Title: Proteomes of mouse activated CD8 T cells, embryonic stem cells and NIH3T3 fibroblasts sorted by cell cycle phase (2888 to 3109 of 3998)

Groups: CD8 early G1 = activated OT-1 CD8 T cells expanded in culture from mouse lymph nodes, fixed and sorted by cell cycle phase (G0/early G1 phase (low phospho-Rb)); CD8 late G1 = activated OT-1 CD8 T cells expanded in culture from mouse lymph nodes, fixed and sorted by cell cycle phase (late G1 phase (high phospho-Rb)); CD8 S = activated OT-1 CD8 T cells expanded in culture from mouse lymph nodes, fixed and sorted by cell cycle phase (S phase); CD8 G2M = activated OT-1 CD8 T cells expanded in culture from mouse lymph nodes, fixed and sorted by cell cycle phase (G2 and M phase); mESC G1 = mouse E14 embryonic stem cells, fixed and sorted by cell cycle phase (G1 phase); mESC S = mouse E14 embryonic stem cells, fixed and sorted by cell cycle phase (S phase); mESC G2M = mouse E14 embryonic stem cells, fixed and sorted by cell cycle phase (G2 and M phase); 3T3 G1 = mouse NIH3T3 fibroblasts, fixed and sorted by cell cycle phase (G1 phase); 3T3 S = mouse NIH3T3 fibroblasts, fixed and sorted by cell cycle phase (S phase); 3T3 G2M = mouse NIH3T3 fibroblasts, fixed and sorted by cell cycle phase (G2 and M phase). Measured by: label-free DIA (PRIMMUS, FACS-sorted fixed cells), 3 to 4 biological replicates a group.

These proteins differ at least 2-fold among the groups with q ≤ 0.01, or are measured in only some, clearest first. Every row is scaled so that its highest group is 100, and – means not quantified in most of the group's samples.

gene,accession,name,CD8 early G1,CD8 late G1,CD8 S,CD8 G2M,mESC G1,mESC S,mESC G2M,3T3 G1,3T3 S,3T3 G2M
Erlin2,Q8BFZ9,Erlin-2,44,42,43,42,74,78,71,99,90,100
Apeh,Q8R146,Acylamino-acid-releasing enzyme,100,86,85,81,45,61,53,94,86,87
Prkcd,P28867,Protein kinase C delta type,66,63,62,68,40,46,48,97,89,100
Herc2,Q4U2R1,E3 ubiquitin-protein ligase HERC2,51,50,50,49,89,85,100,76,83,79
Etv6,P97360,Transcription factor ETV6,100,91,93,99,41,36,41,86,90,71
Necap2,Q9D1J1,Adaptin ear-binding coat-associated protein 2,100,92,94,92,57,53,49,80,82,71
Sugp2,Q8CH09,SURP and G-patch domain-containing protein 2,58,64,70,73,80,100,96,51,42,48
Acot8,P58137,Acyl-coenzyme A thioesterase 8,90,87,85,87,99,96,100,50,46,48
Arhgap23,Q69ZH9,Rho GTPase-activating protein 23,–,–,–,40,50,51,64,92,100,90
MNCb-2990,Q9JJ93,Uncharacterized protein C14orf119 homolog,–,–,–,–,31,–,46,91,100,88
Gatb,Q99JT1,"Glutamyl-tRNA(Gln) amidotransferase subunit B, mitochondrial",65,61,43,50,53,54,54,90,85,100
Ggta1,P23336,"N-acetyllactosaminide alpha-1,3-galactosyltransferase",48,47,42,43,–,–,–,94,92,100
Ralgps2,Q9ERD6,Ras-specific guanine nucleotide-releasing factor RalGPS2,25,24,–,27,68,69,100,–,–,–
Rps18,P62270,Small ribosomal subunit protein uS13,60,64,58,60,73,84,100,49,55,52
Klf16,P58334,Krueppel-like factor 16,37,57,58,57,100,92,79,51,58,43
Fn3krp,Q8K274,Ketosamine-3-kinase,60,57,51,49,98,88,100,99,99,94
Armc10,Q9D0L7,Armadillo repeat-containing protein 10,80,76,77,73,100,93,88,46,40,46
Pigs,Q6PD26,GPI-anchor transamidase component PIGS,95,98,91,100,47,46,51,74,68,71
Gtf2i,Q9ESZ8,General transcription factor II-I,67,69,68,66,42,46,42,100,86,98
Kit,P05532,Mast/stem cell growth factor receptor Kit,–,–,31,36,45,42,39,71,100,93
Tcf19,Q99KJ5,Transcription factor 19-like protein,39,92,100,76,–,–,–,–,–,–
Xrcc5,P27641,X-ray repair cross-complementing protein 5,63,61,61,62,98,100,96,41,41,41
Foxm1,O08696,Forkhead box protein M1,–,–,43,38,–,51,39,48,100,94
Znf326,O88291,DBIRD complex subunit ZNF326,67,69,72,73,38,40,41,81,100,85
Mast4,Q811L6,Microtubule-associated serine/threonine-protein kinase 4,64,69,86,100,–,–,24,65,79,72
Tmem70,Q921N7,"Transmembrane protein 70, mitochondrial",100,89,97,92,45,52,58,87,97,97
Brd9,Q3UQU0,Bromodomain-containing protein 9,69,72,75,78,97,98,100,34,50,37
Fndc3a,Q8BX90,Fibronectin type-III domain-containing protein 3A,100,74,73,77,–,57,23,52,49,45
Fam98b,Q80VD1,Protein FAM98B,100,100,99,94,58,67,63,47,48,44
Pgpep1,Q9ESW8,Pyroglutamyl-peptidase 1,95,67,70,63,53,34,60,100,90,89
Ddx20,Q9JJY4,Probable ATP-dependent RNA helicase DDX20,59,62,63,60,100,97,95,41,39,42
Q8BGC1,Q8BGC1,UPF0489 protein C5orf22 homolog,80,96,100,85,62,63,49,–,35,38
Abhd1,Q9QZC8,Protein ABHD1,–,–,–,–,–,33,36,100,83,95
Fgfr1,P16092,Fibroblast growth factor receptor 1,–,–,–,–,–,–,41,100,91,94
Creb1,Q01147,Cyclic AMP-responsive element-binding protein 1,82,90,80,87,–,38,29,100,97,92
Ifit1,Q64282,Antiviral innate immune response effector IFIT1,100,58,55,58,–,–,–,47,38,–
Asrgl1,Q8C0M9,Isoaspartyl peptidase/L-asparaginase,96,92,94,100,44,54,51,84,85,91
Wiz,O88286,Protein Wiz,91,99,100,98,52,50,55,90,94,94
Mthfr,Q9WU20,Methylenetetrahydrofolate reductase (NADPH),39,21,31,27,54,57,100,43,37,29
Lars2,Q8VDC0,"Probable leucine--tRNA ligase, mitochondrial",88,82,80,84,44,44,49,100,87,95
Fas,P25446,Tumor necrosis factor receptor superfamily member 6,100,51,63,57,–,–,–,–,35,40
Cmip,Q9D486,C-Maf-inducing protein,74,64,68,71,81,70,100,–,38,43
Ndufs1,Q91VD9,"NADH-ubiquinone oxidoreductase 75 kDa subunit, mitochondrial",80,70,71,74,92,97,100,43,43,44
Abhd17b,Q7M759,Alpha/beta hydrolase domain-containing protein 17B,88,89,100,96,–,–,36,–,–,47
Ino80d,Q66JY2,INO80 complex subunit D,30,28,27,26,100,77,65,35,36,35
Fam185a,Q7TPD2,Protein FAM185A,89,75,100,95,–,–,29,26,21,24
Arhgef10,Q8C033,Rho guanine nucleotide exchange factor 10,–,–,–,–,35,33,31,100,89,100
Kbtbd8,Q3UQV5,Kelch repeat and BTB domain-containing protein 8,–,45,–,37,100,98,99,–,–,–
Pgk1,P09411,Phosphoglycerate kinase 1,100,89,83,81,45,44,49,62,61,61
Cd2ap,Q9JLQ0,CD2-associated protein,51,49,47,48,60,56,63,87,100,93
Ruvbl2,Q9WTM5,RuvB-like 2,84,80,78,77,84,89,100,45,43,46
Fry,E9Q8I9,Protein furry homolog,100,92,99,87,41,–,40,98,85,98
Msmo1,Q9CRA4,Methylsterol monooxygenase 1,79,91,80,93,59,32,36,100,74,72
Zfx,P17012,Zinc finger X-chromosomal protein,100,86,82,95,21,34,57,30,40,47
Rps29,P62274,Small ribosomal subunit protein uS14,88,84,91,100,23,27,36,22,24,28
Pcbd2,Q9CZL5,Pterin-4-alpha-carbinolamine dehydratase 2,71,70,73,70,45,37,39,100,98,97
Pygm,Q9WUB3,"Glycogen phosphorylase, muscle form",97,61,63,62,–,–,27,–,100,63
Vma22,Q8VE99,Vacuolar ATPase assembly protein VMA22,91,100,94,98,72,81,69,48,55,49
Rtf2,Q99K95,Replication termination factor 2,72,85,87,87,71,83,100,38,36,36
Prph,P15331,Peripherin,–,–,–,–,30,34,38,93,100,76
Dph7,Q9CYU6,Diphthine methyltransferase,85,86,94,100,68,47,48,–,–,–
Rfc5,Q9D0F6,Replication factor C subunit 5,74,82,87,86,95,98,100,49,48,55
Mocs3,A2BDX3,Adenylyltransferase and sulfurtransferase MOCS3,91,92,100,100,81,78,93,34,40,35
Spty2d1,Q68FG3,Protein SPT2 homolog,95,96,95,100,36,37,44,53,58,54
Recql5,Q8VID5,ATP-dependent DNA helicase Q5,55,60,59,61,90,100,62,46,54,52
Tax1bp1,Q3UKC1,Tax1-binding protein 1 homolog,93,89,91,100,45,41,40,46,41,48
Hspbp1,Q99P31,Hsp70-binding protein 1,90,99,100,94,52,50,54,52,50,49
Palb2,Q3U0P1,Partner and localizer of BRCA2,34,49,66,55,–,100,89,–,–,–
Gnl3l,Q6PGG6,Guanine nucleotide-binding protein-like 3-like protein,42,56,56,57,96,97,100,40,43,47
Ptk2b,Q9QVP9,Protein-tyrosine kinase 2-beta,72,65,63,67,33,31,35,71,100,82
Tsen34,Q8BMZ5,tRNA-splicing endonuclease subunit Sen34,43,51,50,47,73,94,100,84,85,85
Polr1e,Q8K202,DNA-directed RNA polymerase I subunit RPA49,88,93,92,94,100,100,90,40,42,46
Fhip2a,Q8CDM8,FHF complex subunit HOOK interacting protein 2A,100,89,95,97,54,42,45,81,74,74
Chchd3,Q9CRB9,MICOS complex subunit Mic19,47,48,46,46,55,46,40,89,100,87
Hexim1,Q8R409,Protein HEXIM1,36,35,35,35,59,54,47,100,100,94
Zbtb33,Q8BN78,Transcriptional regulator Kaiso,79,100,93,89,–,–,33,89,80,76
Alkbh2,Q6P6J4,DNA oxidative demethylase ALKBH2,–,–,21,–,91,100,97,–,–,–
Prkag2,Q91WG5,5'-AMP-activated protein kinase subunit gamma-2,48,52,48,46,68,83,–,100,100,98
Enpp4,Q8BTJ4,Bis(5'-adenosyl)-triphosphatase enpp4,–,–,20,21,43,50,52,93,100,96
Cisd2,Q9CQB5,CDGSH iron-sulfur domain-containing protein 2,100,98,98,93,50,43,48,71,68,72
Map1b,P14873,Microtubule-associated protein 1B,66,50,54,59,29,30,30,80,100,90
Myo6,Q64331,Unconventional myosin-VI,47,34,36,39,50,52,39,95,90,100
Exosc6,Q8BTW3,Exosome complex component MTR3,97,100,94,94,41,45,38,21,23,25
Rnf220,Q6PDX6,E3 ubiquitin-protein ligase Rnf220,74,75,78,85,100,87,98,34,45,63
Vsir,Q9D659,V-type immunoglobulin domain-containing suppressor of T-cell activation,100,58,46,44,–,–,–,–,–,–
Hdac8,Q8VH37,Histone deacetylase 8,100,91,–,97,–,–,38,60,49,55
Dock1,Q8BUR4,Dedicator of cytokinesis protein 1,–,–,–,–,59,60,59,100,93,99
Rbl2,Q64700,Retinoblastoma-like protein 2,100,28,27,23,43,43,31,27,50,49
Ankrd28,Q505D1,Serine/threonine-protein phosphatase 6 regulatory ankyrin repeat subunit A,48,52,55,52,100,90,100,66,64,68
Vps28,Q9D1C8,Vacuolar protein sorting-associated protein 28 homolog,41,41,43,47,47,45,45,100,96,91
Rnf6,Q9DBU5,E3 ubiquitin-protein ligase RNF6,58,56,52,66,–,39,44,99,96,100
Rps12,P63323,Small ribosomal subunit protein eS12,45,44,46,44,89,99,100,74,79,72
Plekhm1,Q7TSI1,Pleckstrin homology domain-containing family M member 1,41,40,40,42,80,88,100,53,50,46
Cdk2,P97377,Cyclin-dependent kinase 2,59,72,77,76,77,92,100,48,56,59
Txnrd1,Q9JMH6,"Thioredoxin reductase 1, cytoplasmic",94,100,94,99,74,82,85,50,49,55
Smc4,Q8CG47,Structural maintenance of chromosomes protein 4,84,92,96,100,54,49,52,44,46,54
Tab2,Q99K90,TGF-beta-activated kinase 1 and MAP3K7-binding protein 2,100,92,89,90,–,46,45,72,85,72
Hsf1,P38532,Heat shock factor protein 1,47,66,50,42,58,65,61,97,100,98
Ddx18,Q8K363,ATP-dependent RNA helicase DDX18,71,73,73,72,91,100,94,49,47,48
Mreg,Q6NVG5,Melanoregulin,–,–,–,–,100,89,86,–,33,46
Znf609,Q8BZ47,Zinc finger protein 609,55,48,58,45,100,93,93,47,54,61
Amd2/Amd1,D3Z6H8,S-adenosylmethionine decarboxylase proenzyme 2,21,33,31,36,44,69,58,52,100,77
Zdhhc6,Q9CPV7,Palmitoyltransferase ZDHHC6,68,60,57,62,–,–,40,100,73,89
Ift140,E9PY46,Intraflagellar transport protein 140 homolog,–,34,–,54,63,–,68,100,92,86
Secisbp2,Q3U1C4,Selenocysteine insertion sequence-binding protein 2,81,80,81,79,96,100,77,49,60,46
Baz1b,Q9Z277,Tyrosine-protein kinase BAZ1B,85,92,100,98,51,53,48,61,64,68
Pum3,Q8BKS9,Pumilio homolog 3,86,84,82,81,89,93,100,47,49,46
Hsd17b8,P50171,(3R)-3-hydroxyacyl-CoA dehydrogenase,97,82,83,88,45,45,46,100,85,88
Nop58,Q6DFW4,Nucleolar protein 58,100,99,94,93,68,69,66,45,45,44
Crnkl1,P63154,Crooked neck-like protein 1,82,86,86,87,92,100,98,48,48,49
Swi5,Q8K3D3,DNA repair protein SWI5 homolog,26,31,32,31,100,84,79,94,95,89
Ruvbl1,P60122,RuvB-like 1,87,82,79,79,91,89,100,47,44,47
Mrps31,Q61733,Small ribosomal subunit protein mS31,53,51,46,49,100,95,91,63,68,61
Mettl6,Q8BVH9,tRNA N(3)-cytidine methyltransferase METTL6,51,49,52,49,71,89,100,53,53,64
Zfand2b,Q91X58,AN1-type zinc finger protein 2B,83,100,92,92,67,63,46,73,77,74
Ccdc167,Q9D162,Coiled-coil domain-containing protein 167,47,60,56,51,94,100,96,64,69,71
Tssc4,Q9JHE7,U5 small nuclear ribonucleoprotein TSSC4,95,99,96,100,72,70,61,44,49,42
Fermt2,Q8CIB5,Fermitin family homolog 2,–,–,–,–,58,63,69,94,98,100
Fbxo45,Q8K3B1,F-box/SPRY domain-containing protein 1,92,94,100,92,52,47,53,50,50,51
Crtc2,Q3U182,CREB-regulated transcription coactivator 2,100,100,95,86,–,35,51,73,83,82
Sdc1,P18828,Syndecan-1,–,–,–,–,–,–,30,100,89,89
Tex9,Q9D845,Testis-expressed protein 9,–,72,100,79,30,35,35,–,–,–
Ormdl2,Q9CQZ0,ORM1-like protein 2,48,51,51,45,100,95,89,70,56,60
Ccm2,Q8K2Y9,Cerebral cavernous malformations protein 2 homolog,100,93,91,89,67,43,38,60,55,61
Cers4,Q9D6J1,Ceramide synthase 4,46,40,43,38,69,55,74,100,69,87
Ift74,Q8BKE9,Intraflagellar transport protein 74 homolog,–,–,–,–,43,48,46,94,86,100
Ark2n,Q8BH50,Protein ARK2N,34,31,33,34,99,100,75,51,50,43
Pbx2,O35984,Pre-B-cell leukemia transcription factor 2,33,32,32,36,51,63,48,49,100,52
Tbl1x,Q9QXE7,F-box-like/WD repeat-containing protein TBL1X,98,97,100,99,47,45,49,58,55,54
Klhl6,Q6V595,Kelch-like protein 6,56,56,57,51,100,–,–,–,51,41
Cnot8,Q9D8X5,CCR4-NOT transcription complex subunit 8,100,99,98,94,86,73,78,50,53,48
Ptprg,Q05909,Receptor-type tyrosine-protein phosphatase gamma,–,–,–,–,39,–,59,88,85,100
Uhrf2,Q7TMI3,E3 ubiquitin-protein ligase UHRF2,90,88,92,100,22,–,51,75,65,92
Pank1,Q8K4K6,Pantothenate kinase 1,–,49,55,60,34,42,75,90,100,100
Filip1l,Q6P6L0,Filamin A-interacting protein 1-like,63,50,49,50,–,–,58,91,90,100
Thyn1,Q91YJ3,Thymocyte nuclear protein 1,100,76,72,73,37,36,32,24,29,25
Ppwd1,Q8CEC6,Peptidylprolyl isomerase domain and WD repeat-containing protein 1,59,56,57,61,93,93,100,51,51,48
Dtnb,O70585,Dystrobrevin beta,29,27,28,26,–,91,46,97,100,72
Kif1c,O35071,Kinesin-like protein KIF1C,39,36,36,35,–,20,44,63,100,72
Srrt,Q99MR6,Serrate RNA effector molecule homolog,78,77,75,76,97,100,93,49,50,49
Ppt2,O35448,Lysosomal thioesterase PPT2,–,–,–,–,–,28,33,89,91,100
Fam222b,Q6P539,Protein FAM222B,–,–,–,–,100,83,86,47,50,55
Frmd6,Q8C0V9,FERM domain-containing protein 6,–,–,–,–,40,36,36,100,87,95
Eif2ak4,Q9QZ05,eIF-2-alpha kinase GCN2,41,35,37,38,48,51,45,100,80,95
Clk4,O35493,Dual specificity protein kinase CLK4,100,70,61,67,–,28,39,25,–,21
Mgrn1,Q9D074,E3 ubiquitin-protein ligase MGRN1,–,–,–,–,–,24,–,78,100,72
Hic2,Q9JLZ6,Hypermethylated in cancer 2 protein,76,96,92,91,48,45,49,68,71,100
Bccip,Q9CWI3,BRCA2 and CDKN1A-interacting protein,53,58,59,58,97,88,100,34,43,40
Trim3,Q9R1R2,Tripartite motif-containing protein 3,–,–,–,29,71,–,42,93,94,100
Pgm3,Q9CYR6,Phosphoacetylglucosamine mutase,56,53,52,48,71,88,100,55,52,52
Smap1,Q91VZ6,Stromal membrane-associated protein 1,51,46,49,46,100,73,91,80,88,80
Ing5,Q9D8Y8,Inhibitor of growth protein 5,49,55,55,58,85,100,77,27,33,31
Pde4dip,Q80YT7,Myomegalin,55,52,51,44,–,–,–,90,100,88
G2e3,Q5RJY2,G2/M phase-specific E3 ubiquitin-protein ligase,–,–,74,100,–,31,54,–,–,81
Flot1,O08917,Flotillin-1,98,81,82,84,36,56,48,100,96,99
Bcl3,Q9Z2F6,B-cell lymphoma 3 protein homolog,28,–,–,–,92,99,100,52,42,–
Smyd5,Q3TYX3,Protein-lysine N-trimethyltransferase SMYD5,42,42,40,35,79,78,100,49,42,46
Pik3ip1,Q7TMJ8,Phosphoinositide-3-kinase-interacting protein 1,100,–,–,26,–,–,–,–,–,–
N4bp2l2,Q8JZS6,NEDD4-binding protein 2-like 2,46,30,38,45,89,100,79,67,63,61
Uvrag,Q8K245,UV radiation resistance-associated protein,100,94,90,94,42,41,50,90,85,63
Inpp4b,Q6P1Y8,"Type II inositol 3,4-bisphosphate 4-phosphatase",100,96,84,92,–,–,–,16,–,–
Avl9,Q80U56,Late secretory pathway protein AVL9 homolog,100,93,83,91,59,39,65,96,96,94
Ube2a,Q9Z255,Ubiquitin-conjugating enzyme E2 A,55,61,61,59,100,98,70,53,38,38
Rad54b,Q6PFE3,DNA repair and recombination protein RAD54B,33,51,67,62,100,98,96,43,55,55
Ncapg2,Q6DFV1,Condensin-2 complex subunit G2,75,90,100,97,44,44,44,46,55,55
Lrrfip2,Q91WK0,Leucine-rich repeat flightless-interacting protein 2,43,43,45,45,54,51,55,84,100,84
Ikbkb,O88351,Inhibitor of nuclear factor kappa-B kinase subunit beta,100,91,95,95,51,46,37,73,82,84
Ndufa13,Q9ERS2,NADH dehydrogenase [ubiquinone] 1 alpha subcomplex subunit 13,92,93,99,96,97,100,89,50,50,53
Rfc3,Q8R323,Replication factor C subunit 3,82,100,100,95,78,76,78,46,42,47
Mlh1,Q9JK91,DNA mismatch repair protein Mlh1,83,98,96,95,94,78,100,45,44,45
Snrnp35,Q9D384,U11/U12 small nuclear ribonucleoprotein 35 kDa protein,46,48,43,43,–,100,91,81,86,75
Xpa,Q64267,DNA repair protein complementing XP-A cells homolog,100,84,85,91,55,24,24,–,–,–
Cenpp,Q9CZ92,Centromere protein P,48,51,60,59,91,96,100,56,65,68
Appl1,Q8K3H0,DCC-interacting protein 13-alpha,100,95,90,91,56,54,52,57,57,49
Mtif3,Q9CZD5,"Translation initiation factor IF-3, mitochondrial",30,30,34,33,–,78,39,100,78,82
Pdxp,P60487,Chronophin,58,54,58,53,50,38,44,100,77,78
Plekhg2,Q6KAU7,Pleckstrin homology domain-containing family G member 2,38,38,41,42,91,60,85,100,88,87
Pdss2,Q33DR3,All trans-polyprenyl-diphosphate synthase PDSS2,44,36,46,34,87,68,68,100,82,77
Lsm10,Q8QZX5,U7 snRNA-associated Sm-like protein LSm10,94,100,100,99,50,62,28,48,34,53
Grm1,P97772,Metabotropic glutamate receptor 1,36,40,40,40,100,90,94,92,73,89
Crlf2,Q8CII9,Cytokine receptor-like factor 2,100,95,100,91,–,–,–,–,40,–
Utp23,Q9CX11,rRNA-processing protein UTP23 homolog,96,94,86,100,89,90,78,30,41,33
Epb41,P48193,Protein 4.1,98,100,99,96,50,47,47,52,40,51
Mnat1,P51949,CDK-activating kinase assembly factor MAT1,63,73,70,68,94,93,100,56,49,51
Bysl,O54825,Bystin,67,70,67,68,91,93,100,50,53,50
Rsrc1,Q9DBU6,Serine/Arginine-related protein 53,100,89,95,91,42,39,36,76,80,84
Smg7,Q5RJH6,Nonsense-mediated mRNA decay factor SMG7,44,49,51,52,95,80,100,46,50,54
Ndufa12,Q7TMF3,NADH dehydrogenase [ubiquinone] 1 alpha subcomplex subunit 12,99,93,99,100,68,70,67,–,–,29
Asxl1,P59598,Polycomb group protein ASXL1,–,–,24,–,100,96,88,92,99,100
Wbp2,P97765,WW domain-binding protein 2,54,50,50,55,90,100,98,86,96,90
Bend3,Q6PAL0,BEN domain-containing protein 3,55,65,65,65,100,95,100,58,50,58
Dtnbp1,Q91WZ8,Dysbindin,68,58,61,55,–,35,46,86,81,100
Pdcd11,Q6NS46,Protein RRP5 homolog,76,75,75,73,90,92,100,48,46,49
Utp4,Q8R2N2,U3 small nucleolar RNA-associated protein 4 homolog,70,71,72,70,94,89,100,47,49,49
Wrnip1,Q91XU0,ATPase WRNIP1,88,96,99,100,77,79,77,49,51,53
Dus2,Q9D7B1,tRNA-dihydrouridine(20) synthase [NAD(P)+]-like,46,44,46,44,76,80,100,38,41,41
Dock10,Q8BZN6,Dedicator of cytokinesis protein 10,24,24,23,24,47,100,62,43,50,42
Actr6,Q9D864,Actin-related protein 6,55,54,58,54,100,77,95,49,44,–
Exoc6b,A6H5Z3,Exocyst complex component 6B,53,41,38,38,61,56,57,86,100,87
Cript,O70333,Cysteine-rich PDZ-binding protein,37,41,48,51,71,81,99,87,93,100
Aftph,Q80WT5,Aftiphilin,83,77,82,86,49,50,46,100,100,95
Anxa8,O35640,Annexin A8,–,–,–,–,43,46,38,92,94,100
Rpl15,Q9CZM2,Large ribosomal subunit protein eL15,97,100,97,93,70,78,88,46,55,47
Ptprj,Q64455,Receptor-type tyrosine-protein phosphatase eta,100,82,76,82,–,44,32,–,–,–
Mkrn2,Q9ERV1,E3 ubiquitin-protein ligase makorin-2,55,52,57,56,95,95,100,58,48,41
Klhl11,Q8CE33,Kelch-like protein 11,43,45,47,44,82,90,97,100,86,90
Arf2,Q8BSL7,ADP-ribosylation factor 2,71,61,60,60,42,49,54,97,100,97
Dlgap3,Q6PFD5,Disks large-associated protein 3,–,–,–,–,–,–,28,94,–,100
Arfgef1,G3X9K3,Brefeldin A-inhibited guanine nucleotide-exchange protein 1,100,100,92,94,56,44,45,82,82,77
Faap100,A2ACJ2,Fanconi anemia core complex-associated protein 100,82,99,97,98,100,84,88,39,–,–
Ndor1,A2AI05,NADPH-dependent diflavin oxidoreductase 1,39,40,42,45,92,100,91,46,42,58
Ifrd1,P19182,Interferon-related developmental regulator 1,46,46,43,52,70,68,65,73,100,96
Ptcd1,Q8C2E4,"Pentatricopeptide repeat-containing protein 1, mitochondrial",49,43,47,49,93,95,100,55,53,62
Ctu1,Q99J10,Cytoplasmic tRNA 2-thiolation protein 1,99,100,100,90,39,36,48,42,46,33
Crtc1,Q68ED7,CREB-regulated transcription coactivator 1,44,41,46,40,–,–,–,96,100,91
Pbxip1,Q3TVI8,Pre-B-cell leukemia transcription factor-interacting protein 1,100,50,59,62,–,–,33,–,61,–
Coq6,Q8R1S0,"Ubiquinone biosynthesis monooxygenase COQ6, mitochondrial",87,91,100,97,42,34,47,31,40,23
Itga3,Q62470,Integrin alpha-3,–,–,–,–,36,46,42,73,100,89
Cds2,Q99L43,Phosphatidate cytidylyltransferase 2,100,91,84,87,67,64,60,53,51,47
Eif2ak3,Q9Z2B5,Eukaryotic translation initiation factor 2-alpha kinase 3,100,58,59,60,61,66,66,58,44,47
Camsap1,A2AHC3,Calmodulin-regulated spectrin-associated protein 1,47,45,51,48,90,100,98,84,76,77
Dipk2a,Q3USZ8,Divergent protein kinase domain 2A,100,87,80,81,70,67,69,42,49,49